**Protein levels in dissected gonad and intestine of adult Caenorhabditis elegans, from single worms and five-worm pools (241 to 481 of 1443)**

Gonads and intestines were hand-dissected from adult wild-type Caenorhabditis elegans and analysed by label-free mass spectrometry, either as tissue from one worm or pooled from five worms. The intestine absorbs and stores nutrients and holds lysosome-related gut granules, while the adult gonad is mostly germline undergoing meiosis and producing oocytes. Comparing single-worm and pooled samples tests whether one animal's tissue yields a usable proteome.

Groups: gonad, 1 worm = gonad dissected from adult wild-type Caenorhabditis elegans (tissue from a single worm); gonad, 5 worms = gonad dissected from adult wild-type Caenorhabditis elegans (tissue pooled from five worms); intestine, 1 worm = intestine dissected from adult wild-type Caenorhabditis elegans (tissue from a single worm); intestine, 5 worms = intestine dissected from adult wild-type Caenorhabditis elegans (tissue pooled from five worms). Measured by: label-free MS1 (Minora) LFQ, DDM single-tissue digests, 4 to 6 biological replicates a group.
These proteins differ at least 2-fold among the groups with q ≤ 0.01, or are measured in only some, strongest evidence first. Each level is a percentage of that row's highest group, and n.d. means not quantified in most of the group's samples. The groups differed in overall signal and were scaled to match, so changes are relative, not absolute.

| gene | name | gonad, 1 worm | gonad, 5 worms | intestine, 1 worm | intestine, 5 worms |
| --- | --- | --- | --- | --- | --- |
| CELE_F35E12.10 | CUB_2 domain-containing protein | 6 | 15 | 90 | 100 |
| acin-1 | ACINus (Mammalian Apoptotic Chromatin condensation Inducer in the Nucleus) homolog | 85 | 100 | n.d. | 3 |
| C18A3.3 | Probable rRNA-processing protein EBP2 homolog | 99 | 100 | 6 | 27 |
| npp-15 | Nuclear pore complex protein 15 | 69 | 100 | n.d. | 2 |
| dkc-1 | Putative H/ACA ribonucleoprotein complex subunit 4 | 100 | 80 | 11 | 18 |
| alg-1 | Protein argonaute | n.d. | 2 | 78 | 100 |
| sec-61.G | Protein transport protein Sec61 subunit gamma | 13 | 9 | 100 | 55 |
| C16C10.8 | Uncharacterized protein C16C10.8 | 91 | 100 | 6 | 19 |
| gcsh-1 | Glycine cleavage system H protein | 6 | 5 | 93 | 100 |
| mog-2 | Probable U2 small nuclear ribonucleoprotein A' | 100 | 86 | 8 | 18 |
| mboa-6 | Lysophospholipid acyltransferase 5 | 10 | 6 | 100 | 44 |
| let-721 | Electron transfer flavoprotein-ubiquinone oxidoreductase, mitochondrial | 6 | 17 | 100 | 90 |
| clec-50 | C-type LECtin | 11 | 7 | 100 | 65 |
| eftu-2 | Tr-type G domain-containing protein | 100 | 94 | 4 | 22 |
| let-711 | CCR4-NOT transcription complex subunit let-711 | 85 | 100 | 4 | 12 |
| mec-7 | Tubulin beta-1 chain | 22 | n.d. | 100 | 3 |
| npp-8 | Nuclear Pore complex Protein | 100 | 93 | n.d. | 9 |
| C48B6.2 | U3 small nucleolar ribonucleoprotein protein imp3 | 100 | 95 | 5 | 16 |
| rab-7 | RAB family | 9 | 10 | 23 | 100 |
| nath-10 | RNA cytidine acetyltransferase | 100 | 90 | 7 | 31 |
| Y48A6B.3 | Putative H/ACA ribonucleoprotein complex subunit 2-like protein | 100 | 91 | 11 | 18 |
| CELE_W07E6.2 | NLE domain-containing protein | 100 | 99 | 7 | 8 |
| npp-16 | Nuclear pore complex protein npp-16 | 100 | 95 | 6 | 20 |
| rcs-1 | RING-type domain-containing protein | 5 | 6 | 100 | 57 |
| ugt-12 | glucuronosyltransferase | n.d. | 5 | 75 | 100 |
| lmtr-2 | Ragulator complex protein LAMTOR2 homolog | 5 | 25 | 100 | 84 |
| car-1 | Protein LSM14 homolog car-1 | 93 | 100 | 7 | 23 |
| erm-1 | Moesin/ezrin/radixin homolog 1 | 13 | 13 | 85 | 100 |
| ddx-52 | ATP-dependent RNA helicase | 97 | 100 | n.d. | 3 |
| K02F3.2 | Probable calcium-binding mitochondrial carrier K02F3.2 | 4 | 13 | 100 | 39 |
| hphd-1 | Hydroxyacid-oxoacid transhydrogenase, mitochondrial | 7 | 4 | 96 | 100 |
| CELE_F32D8.12 | FAD-binding PCMH-type domain-containing protein | 5 | n.d. | 78 | 100 |
| his-3 | Histone H2A | 100 | 67 | 11 | 15 |
| idhb-1 | Probable isocitrate dehydrogenase [NAD] subunit beta, mitochondrial | 7 | 6 | 100 | 85 |
| byn-1 | Uncharacterized protein byn-1 | 100 | 94 | 9 | 35 |
| hecd-1 | E3 ubiquitin-protein ligase hecd-1 | 42 | 100 | 4 | 50 |
| CELE_R07E4.3 | Cytochrome b-c1 complex subunit 8 | n.d. | 5 | 76 | 100 |
| rab-10 | Ras-related protein Rab-10 | 10 | 14 | 100 | 76 |
| cgh-1 | ATP-dependent RNA helicase cgh-1 | 100 | 92 | 8 | 19 |
| prp-6 | Pre-mRNA-processing factor 6 | 74 | 100 | n.d. | 6 |
| gta-1 | Probable 4-aminobutyrate aminotransferase, mitochondrial | 7 | 3 | 100 | 96 |
| ech-4 | ACB domain-containing protein | 9 | 17 | 88 | 100 |
| CELE_K04C2.2 | DNA polymerase V | 100 | 82 | 9 | 29 |
| gldi-11 | SURF6 homolog gldi-11 | 100 | 89 | 6 | 22 |
| CELE_F38B6.4 | Trifunctional purine biosynthetic protein adenosine-3 | 2 | n.d. | 100 | 13 |
| C02B10.4 | RRM domain-containing protein | 100 | 93 | 7 | 38 |
| emb-5 | Suppressor of Ty 6 homolog | 47 | 100 | n.d. | 5 |
| C05C10.3 | Probable succinyl-CoA:3-ketoacid coenzyme A transferase, mitochondrial | 11 | 9 | 82 | 100 |
| acdh-9 | Acyl CoA DeHydrogenase | 11 | 5 | 92 | 100 |
| asp-14 | Peptidase A1 domain-containing protein | n.d. | 2 | 38 | 100 |
| rpb-2 | DNA-directed RNA polymerase II subunit RPB2 | 100 | 97 | n.d. | 9 |
| lys-7 | Lysozyme-like protein 7 | 11 | 6 | 100 | 77 |
| alh-8 | Probable methylmalonate-semialdehyde/malonate-semialdehyde dehydrogenase [acylating], mitochondrial | 11 | 8 | 86 | 100 |
| lin-10 | Protein lin-10 | n.d. | 2 | 56 | 100 |
| wago-4 | Argonaute protein wago-4 | 80 | 100 | n.d. | 7 |
| immt-2 | MICOS complex subunit MIC60-2 | 100 | 86 | n.d. | 6 |
| rpa-1 | Probable replication factor A 73 kDa subunit | 90 | 100 | 3 | 17 |
| C42D4.1 | DUF148 domain-containing protein | 5 | 100 | 6 | 42 |
| disl-2 | DIS3-like exonuclease 2 | 40 | 100 | n.d. | 3 |
| alh-7 | Aldedh domain-containing protein | 7 | 10 | 100 | 90 |
| atn-1 | Alpha-actinin, sarcomeric | n.d. | 1 | 29 | 100 |
| trap-3 | Translocon-associated protein subunit gamma | 15 | 13 | 95 | 100 |
| CELE_R06C1.4 | RRM domain-containing protein | 18 | 12 | 100 | 96 |
| bcat-1 | Branched-chain-amino-acid aminotransferase, cytosolic | 5 | 4 | 100 | 89 |
| dyn-1 | Dynamin | 5 | 30 | 68 | 100 |
| fce-1 | CAAX prenyl protease 1 homolog | 12 | 11 | 91 | 100 |
| acs-11 | Fatty Acid CoA Synthetase family | 11 | 11 | 80 | 100 |
| CELE_W09C5.1 | Ribosome biogenesis protein NSA2 homolog | 100 | 88 | 9 | 23 |
| hrpk-1 | Heterogeneous nuclear ribonucleoprotein K homolog | 100 | 99 | 10 | 18 |
| npp-6 | Nuclear Pore complex Protein | 70 | 100 | n.d. | 4 |
| pdi-6 | Protein disulfide-isomerase A6 homolog | 9 | 8 | 100 | 70 |
| dhs-28 | SCP2 domain-containing protein | 6 | 4 | 90 | 100 |
| dhgd-1 | FAD-binding PCMH-type domain-containing protein | 11 | 4 | 100 | 83 |
| hmg-12 | High mobility group protein hmg-12 | 100 | 80 | 7 | 12 |
| emb-4 | AAA_12 domain-containing protein | 100 | 86 | 6 | 12 |
| his-40 | Histone H3 | 100 | 51 | 9 | 14 |
| puf-12 | Pumilio domain-containing protein 12 | 100 | 85 | 12 | 29 |
| rrsr-1 | Ribosome biogenesis regulatory protein homolog | 100 | 82 | 12 | 34 |
| pgl-3 | Guanyl-specific ribonuclease pgl-3 | 100 | 95 | n.d. | 3 |
| zyg-12 | Zygote defective protein 12 | 56 | 100 | n.d. | 3 |
| ctsa-1.1 | Serine carboxypeptidase ctsa-1.1 | 15 | 15 | 100 | 99 |
| algn-5 | dolichyl-phosphate beta-glucosyltransferase | n.d. | 8 | 39 | 100 |
| acaa-2 | ACetyl-CoA Acyltransferase 2 homolog | 15 | 15 | 100 | 83 |
| gcst-1 | Aminomethyltransferase | 12 | 13 | 100 | 88 |
| CELE_R148.3 | DUF4476 domain-containing protein | 5 | 12 | 71 | 100 |
| sel-13 | Suppressor/Enhancer of Lin-12 | 4 | 100 | n.d. | n.d. |
| eif-2A | Eukaryotic translation initiation factor 2A | 75 | 100 | 9 | 29 |
| C24B9.3 | VWFA domain-containing protein | n.d. | 4 | 98 | 100 |
| CELE_F10C1.9 | Lamin | n.d. | 4 | 100 | 56 |
| mmcm-1 | Probable methylmalonyl-CoA mutase, mitochondrial | 6 | 14 | 67 | 100 |
| C35D10.1 | ER membrane protein complex subunit 7 homolog | 8 | 22 | 100 | 77 |
| nsun-1 | 26S rRNA (cytosine-C(5))-methyltransferase nsun-1 | 97 | 100 | 13 | 31 |
| Y32H12A.7 | ABC1 domain-containing protein | 100 | 2 | n.d. | n.d. |
| hadb-1 | Probable 3-ketoacyl-CoA thiolase | 15 | 15 | 100 | 79 |
| dnj-11 | DnaJ homolog subfamily C member 2 | 100 | 100 | 9 | 33 |
| his-41 | Probable histone H2B 3 | 100 | 67 | 12 | 20 |
| unc-132 | AAA_28 domain-containing protein | 100 | 88 | n.d. | 5 |
| tiar-1 | Cytotoxic granule-associated RNA binding protein tiar-1 | 100 | 95 | 14 | 27 |
| mpc-1 | Probable mitochondrial pyruvate carrier 1 | 7 | 9 | 66 | 100 |
| CELE_H35B03.2 | Ribonuclease P protein subunit p30 | 68 | 100 | n.d. | 4 |
| bbln-1 | Bublin coiled-coil protein | n.d. | 4 | 100 | 47 |
| cul-1 | Cullin-1 | 45 | 100 | 9 | 2 |
| nono-1 | NONO (Conserved nuclear protein, aka PSF) homolog | 58 | 100 | n.d. | 6 |
| spot-1 | Putative methyltransferase spot-1 | 84 | 100 | n.d. | 5 |
| nst-1 | Guanine nucleotide-binding protein-like 3 homolog | 100 | 92 | 13 | 26 |
| pyc-1 | Pyruvate carboxylase 1 | 15 | 15 | 100 | 92 |
| K05C4.2 | Protein jagunal homolog | 10 | 6 | 100 | 56 |
| calu-1 | CALUmenin (Calcium-binding protein) homolog | 17 | 10 | 97 | 100 |
| rfc-2 | AAA domain-containing protein | 61 | 100 | n.d. | 5 |
| nola-3 | Putative H/ACA ribonucleoprotein complex subunit 3 | 96 | 100 | 12 | 23 |
| CELE_Y105E8A.2 | MRH domain-containing protein | n.d. | 5 | 100 | 95 |
| ife-1 | Eukaryotic translation initiation factor 4E-1 | 79 | 100 | 10 | 34 |
| irg-7 | Protein irg-7 | n.d. | n.d. | 100 | 8 |
| scb-1 | MRG domain-containing protein | n.d. | n.d. | 100 | 4 |
| Y37D8A.2 | Putative phospholipase B-like 1 | 14 | 12 | 81 | 100 |
| C23H5.8 | Reelin domain-containing protein | 9 | 16 | 100 | 80 |
| snr-2 | Probable small nuclear ribonucleoprotein-associated protein B | 77 | 100 | 9 | 21 |
| CELE_F18C12.3 | Serum response factor-binding protein 1 | 96 | 100 | n.d. | 5 |
| npp-9 | Nuclear Pore complex Protein | 100 | 87 | 14 | 23 |
| CELE_F55F8.2 | ATP-dependent RNA helicase | 100 | 87 | n.d. | 13 |
| lipl-5 | Lipase lipl-5 | n.d. | 12 | 96 | 100 |
| tag-10 | Protein TolB | n.d. | 2 | n.d. | 100 |
| tppp-1 | Tubulin polymerization-promoting protein homolog | 89 | 100 | n.d. | 6 |
| nduf-2.2 | Complex I-49kD | 100 | 96 | n.d. | 6 |
| CELE_Y82E9BR.16 | MFS domain-containing protein | n.d. | 7 | 100 | 74 |
| rpoa-49 | RNA POlymerase I (A) subunit | 100 | 87 | 11 | 6 |
| rnp-5 | RRM domain-containing protein | 98 | 100 | 9 | 23 |
| CELE_T14G8.3 | Hypoxia up-regulated protein 1 | 13 | 9 | 88 | 100 |
| C16C10.4 | Probable histone deacetylase complex subunit SAP18 | 100 | 74 | 9 | 17 |
| edc-4 | FHA domain-containing protein | n.d. | 5 | n.d. | 100 |
| pnn-1 | Pinin_SDK_memA domain-containing protein | 79 | 100 | n.d. | 5 |
| ddx-15 | Pre-mRNA-splicing factor ATP-dependent RNA helicase ddx-15 | 88 | 100 | 10 | 30 |
| E02H1.1 | Probable dimethyladenosine transferase | 100 | 99 | n.d. | 6 |
| acox-1.5 | Probable acyl-coenzyme A oxidase acox-1.5 | 12 | 4 | 74 | 100 |
| hrpu-2 | Heterogeneous nuclear RibonucleoProtein U | 100 | 94 | 12 | 28 |
| haf-6 | HAlF transporter (PGP related) | n.d. | 8 | 67 | 100 |
| B0280.9 | U3 small nucleolar RNA-associated protein 18 homolog | 95 | 100 | n.d. | 7 |
| nog-1 | Nucleolar GTP-binding protein 1 | 100 | 84 | 14 | 21 |
| rbd-1 | RBD (RNA binding domain) protein | 100 | 85 | n.d. | 6 |
| tmem-120 | TMEM (Human TransMEMbrane protein) homolog | 5 | 10 | 100 | 75 |
| cox-6c | COX6C domain-containing protein | 16 | 14 | 88 | 100 |
| hrpf-2 | RRM domain-containing protein | 81 | 100 | n.d. | 6 |
| nifk-1 | RRM domain-containing protein | 100 | 85 | 13 | 29 |
| pid-3 | Protein pid-3 | 92 | 100 | n.d. | 9 |
| ddx-27 | RNA helicase | 100 | 77 | n.d. | 15 |
| CELE_ZK792.5 | Nucleolar protein 9 | 100 | 87 | n.d. | 6 |
| CELE_Y32F6A.5 | Retinoid-inducible serine carboxypeptidase | 10 | 13 | 92 | 100 |
| CELE_F10E7.5 | Ribosome assembly factor mrt4 | 100 | 92 | 15 | 27 |
| rrp-1 | Ribosomal RNA processing protein 1 homolog | 100 | 85 | n.d. | 12 |
| CELE_F58B3.4 | NUC153 domain-containing protein | 89 | 100 | n.d. | 6 |
| CELE_W04G3.5 | Pribosyltran_N domain-containing protein | 5 | 11 | 100 | 55 |
| unc-32 | V-type proton ATPase 116 kDa subunit a 1 | n.d. | 8 | 69 | 100 |
| stc-1 | Heat shock 70 kDa protein 13 | n.d. | 5 | 80 | 100 |
| ifet-1 | Translational repressor ifet-1 | 74 | 100 | 6 | 10 |
| sdha-1 | Succinate dehydrogenase [ubiquinone] flavoprotein subunit, mitochondrial | 12 | 10 | 100 | 96 |
| uggt-1 | UDP-Glucose Glycoprotein glucosylTransferase | 9 | 10 | 100 | 82 |
| sup-46 | SUPpressor | 100 | 90 | 12 | 20 |
| rpb-5 | DNA-directed RNA polymerases I, II, and III subunit RPABC1 | 100 | 89 | 9 | 39 |
| cec-5 | Chromo domain-containing protein | 94 | 100 | 10 | 30 |
| tcer-1 | WW domain-containing protein | 99 | 100 | n.d. | 16 |
| nkat-3 | Aminotran_1_2 domain-containing protein | 9 | 9 | 100 | 72 |
| ZK1320.2 | Uncharacterized protein ZK1320.2 | n.d. | 7 | 100 | 68 |
| mrg-1 | Mortality factor related protein 1 | 94 | 100 | n.d. | 13 |
| mogs-1 | Mannosyl-oligosaccharide glucosidase | n.d. | 4 | 60 | 100 |
| dao-5 | Nucleolar protein dao-5 | 100 | 91 | 16 | 25 |
| exos-9 | Exosome complex component RRP45 | 87 | 100 | n.d. | 8 |
| kin-2 | cAMP-dependent protein kinase regulatory subunit | 13 | 8 | 100 | 92 |
| ctl-2 | Peroxisomal catalase 1 | 11 | 7 | 97 | 100 |
| ddx-10 | ATP-dependent RNA helicase | 100 | 91 | 11 | 13 |
| CELE_W05F2.6 | RRM domain-containing protein | 32 | 100 | n.d. | 3 |
| praf-3 | PRA1 family protein | 10 | 12 | 100 | 97 |
| cpr-1 | Gut-specific cysteine proteinase | 10 | 16 | 66 | 100 |
| smu-1 | Smu-1 suppressor of mec-8 and unc-52 protein | 85 | 100 | n.d. | 7 |
| CELE_ZK1055.7 | Protein F37C4.5 | 11 | 6 | 100 | 88 |
| CELE_Y82E9BR.18 | Nuclear export mediator factor NEMF | 20 | 100 | 8 | 18 |
| hil-5 | Histone H1.5 | 100 | 78 | n.d. | 9 |
| CELE_W08F4.3 | Sigma non-opioid intracellular receptor 1 | 76 | 100 | n.d. | 6 |
| CELE_F57C2.5 | Adipocyte plasma membrane-associated protein | 14 | 21 | 94 | 100 |
| ran-2 | Ran GTPase-activating protein 2 | 78 | 100 | 7 | 26 |
| npp-23 | Nuclear Pore complex Protein | 77 | 100 | n.d. | 8 |
| B0416.5 | Uncharacterized protein B0416.5 | n.d. | 8 | 100 | 88 |
| vbh-1 | RNA helicase | 100 | 96 | 15 | 22 |
| elpc-3 | Elongator complex protein 3 | 17 | 100 | n.d. | 7 |
| CELE_Y55F3AR.2 | Thioredoxin domain-containing protein | n.d. | 8 | 82 | 100 |
| F55F8.3 | Periodic tryptophan protein 2 homolog | 100 | 82 | n.d. | 9 |
| 3E324 | WD repeat-containing protein 55 | 85 | 100 | n.d. | 13 |
| CELE_M142.5 | AD domain-containing protein | 100 | 97 | 16 | 48 |
| CELE_ZK1193.2 | VWFA domain-containing protein | 5 | n.d. | n.d. | 100 |
| tofu-6 | Embryonic developmental protein tofu-6 | 100 | 91 | n.d. | 6 |
| sca-1 | Calcium-transporting ATPase | 18 | 18 | 100 | 100 |
| pab-2 | Polyadenylate-binding protein | n.d. | 8 | 100 | 90 |
| imph-1 | IMP Homolog | 83 | 100 | 12 | 33 |
| rpoa-1 | DNA-directed RNA polymerase subunit | 100 | 100 | n.d. | 12 |
| dpm-1 | Dolichol-phosphate mannosyltransferase subunit 1 | 9 | 21 | 100 | 87 |
| let-418 | Protein let-418 | 100 | 88 | n.d. | 6 |
| CELE_H03A11.2 | NLPC_P60 domain-containing protein | 13 | 8 | 100 | 94 |
| nol-56 | Nucleolar protein 56 | 100 | 81 | 18 | 28 |
| ife-3 | Eukaryotic translation initiation factor 4E-3 | 90 | 100 | 5 | 13 |
| paqr-1 | Progestin and adipoQ receptor-like protein 1 | n.d. | 10 | 35 | 100 |
| CELE_F42A10.7 | MD-2-related lipid-recognition domain-containing protein | n.d. | 4 | 66 | 100 |
| CELE_ZK1307.8 | Glucosidase 2 subunit beta | 13 | 15 | 100 | 100 |
| ddx-23 | RNA helicase | 44 | 100 | n.d. | 4 |
| sly-1 | SLY1 homolog | 10 | 44 | 49 | 100 |
| nprt-1 | Nicotinate phosphoribosyltransferase | 47 | 100 | n.d. | 4 |
| abhd-3.1 | Hydrolase_4 domain-containing protein | n.d. | 8 | 100 | 78 |
| ncbp-1 | Nuclear cap-binding protein subunit 1 | 75 | 100 | 5 | 54 |
| CELE_Y94H6A.5 | RNA helicase | 100 | 91 | n.d. | 5 |
| ctsa-1.2 | Serine carboxypeptidase ctsa-1.2 | 9 | 8 | 99 | 100 |
| abtm-1 | ABC Transporter, Mitochondrial | 8 | 39 | 46 | 100 |
| dis-3 | Probable exosome complex exonuclease RRP44 | 78 | 100 | n.d. | 5 |
| ept-1 | EthanolaminePhosphoTransferase 1 homolog | n.d. | 5 | 100 | 64 |
| fib-1 | rRNA 2'-O-methyltransferase fibrillarin | 100 | 78 | 18 | 24 |
| rpac-40 | RPOLD domain-containing protein | 100 | 93 | 12 | 33 |
| algn-2 | Alpha-1,3/1,6-mannosyltransferase ALG2 | 10 | 20 | 49 | 100 |
| ubxn-4 | UBX domain-containing protein 4 | n.d. | 12 | 64 | 100 |
| gcsh-2 | Glycine cleavage system H protein | 19 | 14 | 98 | 100 |
| lsm-6 | Sm domain-containing protein | 70 | 100 | 13 | 36 |
| eat-6 | Sodium/potassium-transporting ATPase subunit alpha | 19 | 17 | 99 | 100 |
| rae-1 | mRNA export factor rae-1 | 100 | 99 | 10 | 23 |
| vps-20 | Related to yeast Vacuolar Protein Sorting factor | 10 | 32 | 93 | 100 |
| nol-58 | Nop domain-containing protein | 100 | 83 | 18 | 26 |
| spat-2 | Suppressor of PAr-Two defect | 66 | 100 | n.d. | 12 |
| CELE_JC8.2 | WD_REPEATS_REGION domain-containing protein | 59 | 100 | 11 | 14 |
| mrps-30 | Mitochondrial Ribosomal Protein, Small | 88 | 100 | 11 | 57 |
| chdp-1 | Calponin homology domain-containing protein | 87 | 100 | n.d. | 11 |
| gtbp-1 | Ras GTPase-activating protein-binding protein gtbp-1 | 98 | 100 | 19 | 34 |
| lec-10 | Galectin | 27 | 12 | 100 | 26 |
| CELE_T13H5.8 | Cleft lip and palate transmembrane protein 1-like protein | 6 | 29 | 76 | 100 |
| syf-1 | SYF pre-mRNA splicing factor homolog | 94 | 100 | n.d. | 7 |
| CELE_F23C8.5 | Electron transfer flavoprotein subunit beta | 17 | 19 | 100 | 81 |
| teg-4 | CPSF_A domain-containing protein | 100 | 92 | 10 | 20 |
| cpt-2 | Calponin-homology (CH) domain-containing protein | 11 | 12 | 100 | 97 |
| pro-2 | Nucleolar complex protein 2 homolog | 100 | 75 | n.d. | 17 |
| C17C3.1 | Acyl-coenzyme A thioesterase 8 | 14 | 6 | 100 | 84 |
| ampd-1 | AMP deaminase | 21 | 9 | 100 | 38 |
| sbds-1 | Ribosome maturation protein SBDS | 76 | 100 | 13 | 18 |
| czw-1 | Centromere/kinetochore protein zw10 homolog | 66 | 100 | 6 | 11 |
| crt-1 | Calreticulin | 23 | 16 | 100 | 75 |
| C49H3.3 | UPF0642 protein YBL028C | 100 | 98 | 14 | 34 |
| ugt-1 | glucuronosyltransferase | 6 | n.d. | n.d. | 100 |
| ntl-3 | NOT2_3_5 domain-containing protein | 63 | 100 | n.d. | 7 |